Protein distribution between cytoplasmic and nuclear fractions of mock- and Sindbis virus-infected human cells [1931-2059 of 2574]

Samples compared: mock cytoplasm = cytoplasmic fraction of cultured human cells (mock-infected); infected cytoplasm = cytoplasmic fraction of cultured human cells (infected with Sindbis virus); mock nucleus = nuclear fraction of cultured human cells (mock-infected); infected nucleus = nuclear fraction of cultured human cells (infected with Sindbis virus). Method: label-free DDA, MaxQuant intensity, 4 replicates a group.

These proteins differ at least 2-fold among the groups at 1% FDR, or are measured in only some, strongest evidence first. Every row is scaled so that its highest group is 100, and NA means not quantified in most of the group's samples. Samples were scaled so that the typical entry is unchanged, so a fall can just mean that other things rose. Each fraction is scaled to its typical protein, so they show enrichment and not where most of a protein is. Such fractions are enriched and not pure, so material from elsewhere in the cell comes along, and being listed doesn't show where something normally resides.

• DDAH1 (N(G),N(G)-dimethylarginine dimethylaminohydrolase 1) [mock cytoplasm = 52, infected cytoplasm = 100, mock nucleus = 13, infected nucleus = 24]
• ERCC2 (General transcription and DNA repair factor IIH helicase subunit XPD) [mock cytoplasm = 14, infected cytoplasm = 16, mock nucleus = 100, infected nucleus = 38]
• WASF2 (Actin-binding protein WASF2) [mock cytoplasm = 92, infected cytoplasm = 100, mock nucleus = 27, infected nucleus = 17]
• TSPYL1 (Testis-specific Y-encoded-like protein 1) [mock cytoplasm = 14, infected cytoplasm = NA, mock nucleus = 100, infected nucleus = NA]
• ANKHD1 (Ankyrin repeat and KH domain-containing protein 1) [mock cytoplasm = 100, infected cytoplasm = 84, mock nucleus = 46, infected nucleus = 19]
• PLPBP (Pyridoxal phosphate homeostasis protein) [mock cytoplasm = 80, infected cytoplasm = 100, mock nucleus = 8, infected nucleus = 31]
• NECAP2 (Adaptin ear-binding coat-associated protein 2) [mock cytoplasm = 71, infected cytoplasm = 100, mock nucleus = 19, infected nucleus = 22]
• PIN4 (Peptidyl-prolyl cis-trans isomerase NIMA-interacting 4) [mock cytoplasm = 86, infected cytoplasm = 100, mock nucleus = 24, infected nucleus = 20]
• URM1 (Ubiquitin-related modifier 1) [mock cytoplasm = 83, infected cytoplasm = 100, mock nucleus = 17, infected nucleus = NA]
• SETD7 (Histone-lysine N-methyltransferase SETD7) [mock cytoplasm = 47, infected cytoplasm = 22, mock nucleus = 100, infected nucleus = 67]
• UGDH (UDP-glucose 6-dehydrogenase) [mock cytoplasm = 70, infected cytoplasm = 100, mock nucleus = 13, infected nucleus = 54]
• EZH2 (Histone-lysine N-methyltransferase EZH2) [mock cytoplasm = NA, infected cytoplasm = 9, mock nucleus = 100, infected nucleus = 99]
• DICER1 (Endoribonuclease Dicer) [mock cytoplasm = 25, infected cytoplasm = 31, mock nucleus = 100, infected nucleus = 36]
• FRG1 (Protein FRG1) [mock cytoplasm = 10, infected cytoplasm = NA, mock nucleus = 100, infected nucleus = 60]
• RFC4 (Replication factor C subunit 4) [mock cytoplasm = 25, infected cytoplasm = 26, mock nucleus = 98, infected nucleus = 100]
• TMPO (Lamina-associated polypeptide 2, isoform alpha) [mock cytoplasm = 38, infected cytoplasm = 45, mock nucleus = 93, infected nucleus = 100]
• GABARAPL2 (Gamma-aminobutyric acid receptor-associated protein-like 2) [mock cytoplasm = 100, infected cytoplasm = 70, mock nucleus = 31, infected nucleus = 12]
• DNAJB11 (DnaJ homolog subfamily B member 11) [mock cytoplasm = 83, infected cytoplasm = 100, mock nucleus = 26, infected nucleus = 25]
• DDX6 (Probable ATP-dependent RNA helicase DDX6) [mock cytoplasm = 32, infected cytoplasm = 34, mock nucleus = 50, infected nucleus = 100]
• ABCE1 (ATP-binding cassette sub-family E member 1) [mock cytoplasm = 86, infected cytoplasm = 100, mock nucleus = 32, infected nucleus = 42]
• INTS7 (Integrator complex subunit 7) [mock cytoplasm = 20, infected cytoplasm = 52, mock nucleus = 89, infected nucleus = 100]
• PPP1R7 (Protein phosphatase 1 regulatory subunit 7) [mock cytoplasm = 75, infected cytoplasm = 100, mock nucleus = 18, infected nucleus = 13]
• CRABP2 (Cellular retinoic acid-binding protein 2) [mock cytoplasm = 100, infected cytoplasm = 84, mock nucleus = 20, infected nucleus = NA]
• P4HA1 (Prolyl 4-hydroxylase subunit alpha-1) [mock cytoplasm = 100, infected cytoplasm = 79, mock nucleus = 52, infected nucleus = 20]
• SOAT1 (Sterol O-acyltransferase 1) [mock cytoplasm = 100, infected cytoplasm = 57, mock nucleus = 24, infected nucleus = 19]
• METTL13 (eEF1A lysine and N-terminal methyltransferase) [mock cytoplasm = 24, infected cytoplasm = 100, mock nucleus = 13, infected nucleus = 10]
• CARS2 (Probable cysteine--tRNA ligase, mitochondrial) [mock cytoplasm = 100, infected cytoplasm = 86, mock nucleus = 10, infected nucleus = 18]
• ATP5MK (ATP synthase F(0) complex subunit k, mitochondrial) [mock cytoplasm = 100, infected cytoplasm = 74, mock nucleus = 44, infected nucleus = 16]
• PRPF38B (Pre-mRNA-splicing factor 38B) [mock cytoplasm = 17, infected cytoplasm = 11, mock nucleus = 100, infected nucleus = 94]
• NTPCR (Cancer-related nucleoside-triphosphatase) [mock cytoplasm = 100, infected cytoplasm = 97, mock nucleus = 46, infected nucleus = 28]
• REEP5 (Receptor expression-enhancing protein 5) [mock cytoplasm = 100, infected cytoplasm = 97, mock nucleus = 24, infected nucleus = 32]
• IBA57 (Iron-sulfur cluster assembly factor IBA57, mitochondrial) [mock cytoplasm = 74, infected cytoplasm = 100, mock nucleus = 30, infected nucleus = 16]
• EIF3E (Eukaryotic translation initiation factor 3 subunit E) [mock cytoplasm = 34, infected cytoplasm = 40, mock nucleus = 59, infected nucleus = 100]
• MTHFD1L (Monofunctional C1-tetrahydrofolate synthase, mitochondrial) [mock cytoplasm = 100, infected cytoplasm = 99, mock nucleus = 21, infected nucleus = 17]
• TRIM25 (E3 ubiquitin/ISG15 ligase TRIM25) [mock cytoplasm = 100, infected cytoplasm = 93, mock nucleus = 27, infected nucleus = 31]
• CBFB (Core-binding factor subunit beta) [mock cytoplasm = 97, infected cytoplasm = 100, mock nucleus = 28, infected nucleus = 30]
• NDUFB11 (NADH dehydrogenase [ubiquinone] 1 beta subcomplex subunit 11, mitochondrial) [mock cytoplasm = 100, infected cytoplasm = 36, mock nucleus = 85, infected nucleus = 15]
• SEC16A (Protein transport protein Sec16A) [mock cytoplasm = 100, infected cytoplasm = 100, mock nucleus = 23, infected nucleus = 44]
• KIFBP (KIF-binding protein) [mock cytoplasm = 100, infected cytoplasm = 88, mock nucleus = 58, infected nucleus = 31]
• GIGYF2 (GRB10-interacting GYF protein 2) [mock cytoplasm = 84, infected cytoplasm = 100, mock nucleus = 32, infected nucleus = 25]
• ORC2 (Origin recognition complex subunit 2) [mock cytoplasm = 38, infected cytoplasm = 28, mock nucleus = 58, infected nucleus = 100]
• EIF2S3/EIF2S3B (Eukaryotic translation initiation factor 2 subunit 3) [mock cytoplasm = 37, infected cytoplasm = 44, mock nucleus = 100, infected nucleus = 89]
• ZNF143 (Zinc finger protein 143) [mock cytoplasm = 14, infected cytoplasm = NA, mock nucleus = 52, infected nucleus = 100]
• ZCCHC3 (Zinc finger CCHC domain-containing protein 3) [mock cytoplasm = 21, infected cytoplasm = 9, mock nucleus = 44, infected nucleus = 100]
• OSBPL8 (Oxysterol-binding protein-related protein 8) [mock cytoplasm = 39, infected cytoplasm = 34, mock nucleus = 100, infected nucleus = 97]
• SCCPDH (Saccharopine dehydrogenase-like oxidoreductase) [mock cytoplasm = 78, infected cytoplasm = 100, mock nucleus = NA, infected nucleus = 17]
• RPL21 (Large ribosomal subunit protein eL21) [mock cytoplasm = 34, infected cytoplasm = 46, mock nucleus = 71, infected nucleus = 100]
• MRPL4 (Large ribosomal subunit protein uL4m) [mock cytoplasm = 99, infected cytoplasm = 100, mock nucleus = 27, infected nucleus = 20]
• SMC1B (Structural maintenance of chromosomes protein 1B) [mock cytoplasm = 12, infected cytoplasm = 14, mock nucleus = 100, infected nucleus = 82]
• ATOX1 (Copper transport protein ATOX1) [mock cytoplasm = 100, infected cytoplasm = 98, mock nucleus = NA, infected nucleus = 21]
• MANF (Mesencephalic astrocyte-derived neurotrophic factor) [mock cytoplasm = 67, infected cytoplasm = 100, mock nucleus = 44, infected nucleus = 20]
• PDHB (Pyruvate dehydrogenase E1 component subunit beta, mitochondrial) [mock cytoplasm = 86, infected cytoplasm = 100, mock nucleus = 35, infected nucleus = 33]
• BCL7C (B-cell CLL/lymphoma 7 protein family member C) [mock cytoplasm = 17, infected cytoplasm = NA, mock nucleus = 100, infected nucleus = 70]
• ASF1A (Histone chaperone ASF1A) [mock cytoplasm = 55, infected cytoplasm = 10, mock nucleus = 100, infected nucleus = 37]
• CARS1 (Cysteine--tRNA ligase, cytoplasmic) [mock cytoplasm = 87, infected cytoplasm = 100, mock nucleus = 10, infected nucleus = 42]
• MMS19 (MMS19 nucleotide excision repair protein homolog) [mock cytoplasm = 54, infected cytoplasm = 100, mock nucleus = 25, infected nucleus = 17]
• AAR2 (Protein AAR2 homolog) [mock cytoplasm = 100, infected cytoplasm = 77, mock nucleus = 30, infected nucleus = 21]
• VPS45 (Vacuolar protein sorting-associated protein 45) [mock cytoplasm = 67, infected cytoplasm = 100, mock nucleus = 7, infected nucleus = 20]
• RPL9 (Large ribosomal subunit protein uL6) [mock cytoplasm = 33, infected cytoplasm = 56, mock nucleus = 88, infected nucleus = 100]
• FUBP1 (Far upstream element-binding protein 1) [mock cytoplasm = 82, infected cytoplasm = 100, mock nucleus = 78, infected nucleus = 32]
• NDUFB8 (NADH dehydrogenase [ubiquinone] 1 beta subcomplex subunit 8, mitochondrial) [mock cytoplasm = 41, infected cytoplasm = 19, mock nucleus = 100, infected nucleus = 65]
• SETD1A (Histone-lysine N-methyltransferase SETD1A) [mock cytoplasm = 30, infected cytoplasm = 10, mock nucleus = 57, infected nucleus = 100]
• CKAP5 (Cytoskeleton-associated protein 5) [mock cytoplasm = 100, infected cytoplasm = 92, mock nucleus = 37, infected nucleus = 47]
• GOLM1 (Golgi membrane protein 1) [mock cytoplasm = 100, infected cytoplasm = 15, mock nucleus = 11, infected nucleus = NA]
• EML4 (Echinoderm microtubule-associated protein-like 4) [mock cytoplasm = 65, infected cytoplasm = 100, mock nucleus = 16, infected nucleus = 12]
• PTK7 (Inactive tyrosine-protein kinase 7) [mock cytoplasm = 100, infected cytoplasm = 83, mock nucleus = 25, infected nucleus = 22]
• KIF14 (Kinesin-like protein KIF14) [mock cytoplasm = 26, infected cytoplasm = 17, mock nucleus = 100, infected nucleus = 69]
• NDUFS8 (NADH dehydrogenase [ubiquinone] iron-sulfur protein 8, mitochondrial) [mock cytoplasm = 80, infected cytoplasm = 94, mock nucleus = 100, infected nucleus = 16]
• WDR26 (WD repeat-containing protein 26) [mock cytoplasm = 75, infected cytoplasm = 69, mock nucleus = 10, infected nucleus = 100]
• STK4 (Serine/threonine-protein kinase 4) [mock cytoplasm = 98, infected cytoplasm = 100, mock nucleus = 33, infected nucleus = 25]
• IARS1 (Isoleucine--tRNA ligase, cytoplasmic) [mock cytoplasm = 77, infected cytoplasm = 100, mock nucleus = 52, infected nucleus = 37]
• SLC12A2 (Solute carrier family 12 member 2) [mock cytoplasm = 95, infected cytoplasm = 100, mock nucleus = 28, infected nucleus = 26]
• MACF1 (Microtubule-actin cross-linking factor 1, isoforms 1/2/3/4/5) [mock cytoplasm = 41, infected cytoplasm = 35, mock nucleus = 92, infected nucleus = 100]
• SH3BGRL3 (SH3 domain-binding glutamic acid-rich-like protein 3) [mock cytoplasm = 15, infected cytoplasm = 30, mock nucleus = 100, infected nucleus = 79]
• EIF2B3 (Translation initiation factor eIF2B subunit gamma) [mock cytoplasm = 71, infected cytoplasm = 100, mock nucleus = 25, infected nucleus = 62]
• CLPX (ATP-dependent clpX-like chaperone, mitochondrial) [mock cytoplasm = 100, infected cytoplasm = 46, mock nucleus = 45, infected nucleus = 20]
• SLC2A1 (Solute carrier family 2, facilitated glucose transporter member 1) [mock cytoplasm = 32, infected cytoplasm = 43, mock nucleus = 67, infected nucleus = 100]
• MTOR (Serine/threonine-protein kinase mTOR) [mock cytoplasm = 100, infected cytoplasm = 81, mock nucleus = 12, infected nucleus = 46]
• KLC2 (Kinesin light chain 2) [mock cytoplasm = 77, infected cytoplasm = 100, mock nucleus = 21, infected nucleus = NA]
• NAP1L4 (Nucleosome assembly protein 1-like 4) [mock cytoplasm = 100, infected cytoplasm = 100, mock nucleus = 44, infected nucleus = 27]
• KRAS (GTPase KRas) [mock cytoplasm = 47, infected cytoplasm = 25, mock nucleus = 100, infected nucleus = 50]
• CFDP1 (Craniofacial development protein 1) [mock cytoplasm = 100, infected cytoplasm = 91, mock nucleus = 22, infected nucleus = 19]
• PDLIM1 (PDZ and LIM domain protein 1) [mock cytoplasm = 100, infected cytoplasm = 94, mock nucleus = 26, infected nucleus = 56]
• ZNF24 (Zinc finger protein 24) [mock cytoplasm = 12, infected cytoplasm = NA, mock nucleus = 40, infected nucleus = 100]
• PPIL1 (Peptidyl-prolyl cis-trans isomerase-like 1) [mock cytoplasm = 23, infected cytoplasm = 40, mock nucleus = 100, infected nucleus = 48]
• WDR55 (WD repeat-containing protein 55) [mock cytoplasm = 15, infected cytoplasm = 27, mock nucleus = 67, infected nucleus = 100]
• NAXE (NAD(P)H-hydrate epimerase) [mock cytoplasm = 96, infected cytoplasm = 100, mock nucleus = 12, infected nucleus = 22]
• ABCF2 (ATP-binding cassette sub-family F member 2) [mock cytoplasm = 33, infected cytoplasm = 64, mock nucleus = 76, infected nucleus = 100]
• UBE2V2 (Ubiquitin-conjugating enzyme E2 variant 2) [mock cytoplasm = 75, infected cytoplasm = 100, mock nucleus = 30, infected nucleus = 42]
• DPYSL3 (Dihydropyrimidinase-related protein 3) [mock cytoplasm = 97, infected cytoplasm = 100, mock nucleus = 66, infected nucleus = 31]
• TOMM22 (Mitochondrial import receptor subunit TOM22 homolog) [mock cytoplasm = 23, infected cytoplasm = 32, mock nucleus = 100, infected nucleus = 51]
• GNPNAT1 (Glucosamine 6-phosphate N-acetyltransferase) [mock cytoplasm = 93, infected cytoplasm = 100, mock nucleus = 17, infected nucleus = 21]
• ARIH1 (E3 ubiquitin-protein ligase ARIH1) [mock cytoplasm = 79, infected cytoplasm = 100, mock nucleus = 21, infected nucleus = NA]
• MYO6 (Unconventional myosin-VI) [mock cytoplasm = 100, infected cytoplasm = 93, mock nucleus = 49, infected nucleus = 31]
• RPS6KA1 (Ribosomal protein S6 kinase alpha-1) [mock cytoplasm = 100, infected cytoplasm = 84, mock nucleus = 21, infected nucleus = 37]
• NDUFA12 (NADH dehydrogenase [ubiquinone] 1 alpha subcomplex subunit 12) [mock cytoplasm = 100, infected cytoplasm = 54, mock nucleus = 78, infected nucleus = 18]
• RPL14 (Large ribosomal subunit protein eL14) [mock cytoplasm = 34, infected cytoplasm = 48, mock nucleus = 75, infected nucleus = 100]
• PPP4R2 (Serine/threonine-protein phosphatase 4 regulatory subunit 2) [mock cytoplasm = 91, infected cytoplasm = 100, mock nucleus = 19, infected nucleus = 19]
• RPS12 (Small ribosomal subunit protein eS12) [mock cytoplasm = 25, infected cytoplasm = 35, mock nucleus = 68, infected nucleus = 100]
• RNASEH2A (Ribonuclease H2 subunit A) [mock cytoplasm = 100, infected cytoplasm = 92, mock nucleus = 28, infected nucleus = NA]
• RPS27 (Small ribosomal subunit protein eS27) [mock cytoplasm = 35, infected cytoplasm = 45, mock nucleus = 98, infected nucleus = 100]
• PGM3 (Phosphoacetylglucosamine mutase) [mock cytoplasm = 78, infected cytoplasm = 100, mock nucleus = 35, infected nucleus = 27]
• PKN2 (Serine/threonine-protein kinase N2) [mock cytoplasm = 98, infected cytoplasm = 100, mock nucleus = 44, infected nucleus = 9]
• LAMTOR3 (Ragulator complex protein LAMTOR3) [mock cytoplasm = 29, infected cytoplasm = 20, mock nucleus = 44, infected nucleus = 100]
• ABCD3 (ATP-binding cassette sub-family D member 3) [mock cytoplasm = 25, infected cytoplasm = 35, mock nucleus = 93, infected nucleus = 100]
• LONP1 (Lon protease homolog, mitochondrial) [mock cytoplasm = 100, infected cytoplasm = 96, mock nucleus = 37, infected nucleus = 26]
• XRCC5 (X-ray repair cross-complementing protein 5) [mock cytoplasm = 34, infected cytoplasm = 50, mock nucleus = 100, infected nucleus = 61]
• VCP (Transitional endoplasmic reticulum ATPase) [mock cytoplasm = 81, infected cytoplasm = 100, mock nucleus = 34, infected nucleus = 39]
• UBFD1 (Ubiquitin domain-containing protein UBFD1) [mock cytoplasm = 100, infected cytoplasm = 78, mock nucleus = NA, infected nucleus = 11]
• RGS10 (Regulator of G-protein signaling 10) [mock cytoplasm = 88, infected cytoplasm = 100, mock nucleus = 21, infected nucleus = 9]
• CNP (2',3'-cyclic-nucleotide 3'-phosphodiesterase) [mock cytoplasm = 100, infected cytoplasm = 93, mock nucleus = 31, infected nucleus = 19]
• VMA21 (Vacuolar ATPase assembly integral membrane protein VMA21) [mock cytoplasm = 94, infected cytoplasm = 100, mock nucleus = 17, infected nucleus = 30]
• SRFBP1 (Serum response factor-binding protein 1) [mock cytoplasm = NA, infected cytoplasm = NA, mock nucleus = 100, infected nucleus = 37]
• ABHD10 (Palmitoyl-protein thioesterase ABHD10, mitochondrial) [mock cytoplasm = 100, infected cytoplasm = 88, mock nucleus = 41, infected nucleus = 13]
• GCA (Grancalcin) [mock cytoplasm = 23, infected cytoplasm = 23, mock nucleus = 100, infected nucleus = 14]
• DHX36 (ATP-dependent DNA/RNA helicase DHX36) [mock cytoplasm = 31, infected cytoplasm = 39, mock nucleus = 100, infected nucleus = 74]
• F11R (Junctional adhesion molecule A) [mock cytoplasm = 100, infected cytoplasm = 77, mock nucleus = 19, infected nucleus = NA]
• RPN1 (Dolichyl-diphosphooligosaccharide--protein glycosyltransferase subunit 1) [mock cytoplasm = 85, infected cytoplasm = 100, mock nucleus = 48, infected nucleus = 37]
• RPS3A (Small ribosomal subunit protein eS1) [mock cytoplasm = 33, infected cytoplasm = 36, mock nucleus = 95, infected nucleus = 100]
• DCUN1D5 (DCN1-like protein 5) [mock cytoplasm = 92, infected cytoplasm = 100, mock nucleus = 27, infected nucleus = 33]
• LAMTOR2 (Ragulator complex protein LAMTOR2) [mock cytoplasm = 21, infected cytoplasm = 20, mock nucleus = 99, infected nucleus = 100]
• RARS1 (Arginine--tRNA ligase, cytoplasmic) [mock cytoplasm = 70, infected cytoplasm = 100, mock nucleus = 45, infected nucleus = 40]
• CDK5 (Cyclin-dependent kinase 5) [mock cytoplasm = 80, infected cytoplasm = 100, mock nucleus = 43, infected nucleus = 17]
• ABCF1 (ATP-binding cassette sub-family F member 1) [mock cytoplasm = 38, infected cytoplasm = 53, mock nucleus = 100, infected nucleus = 98]
• CDC23 (Cell division cycle protein 23 homolog) [mock cytoplasm = 41, infected cytoplasm = 32, mock nucleus = 100, infected nucleus = 97]
• SLC7A1 (High affinity cationic amino acid transporter 1) [mock cytoplasm = 86, infected cytoplasm = 100, mock nucleus = 22, infected nucleus = NA]
• THYN1 (Thymocyte nuclear protein 1) [mock cytoplasm = 22, infected cytoplasm = 24, mock nucleus = 100, infected nucleus = NA]
• TRMT61A (tRNA (adenine(58)-N(1))-methyltransferase catalytic subunit TRMT61A) [mock cytoplasm = 24, infected cytoplasm = 13, mock nucleus = 88, infected nucleus = 100]
• VCL (Vinculin) [mock cytoplasm = 73, infected cytoplasm = 100, mock nucleus = 24, infected nucleus = 29]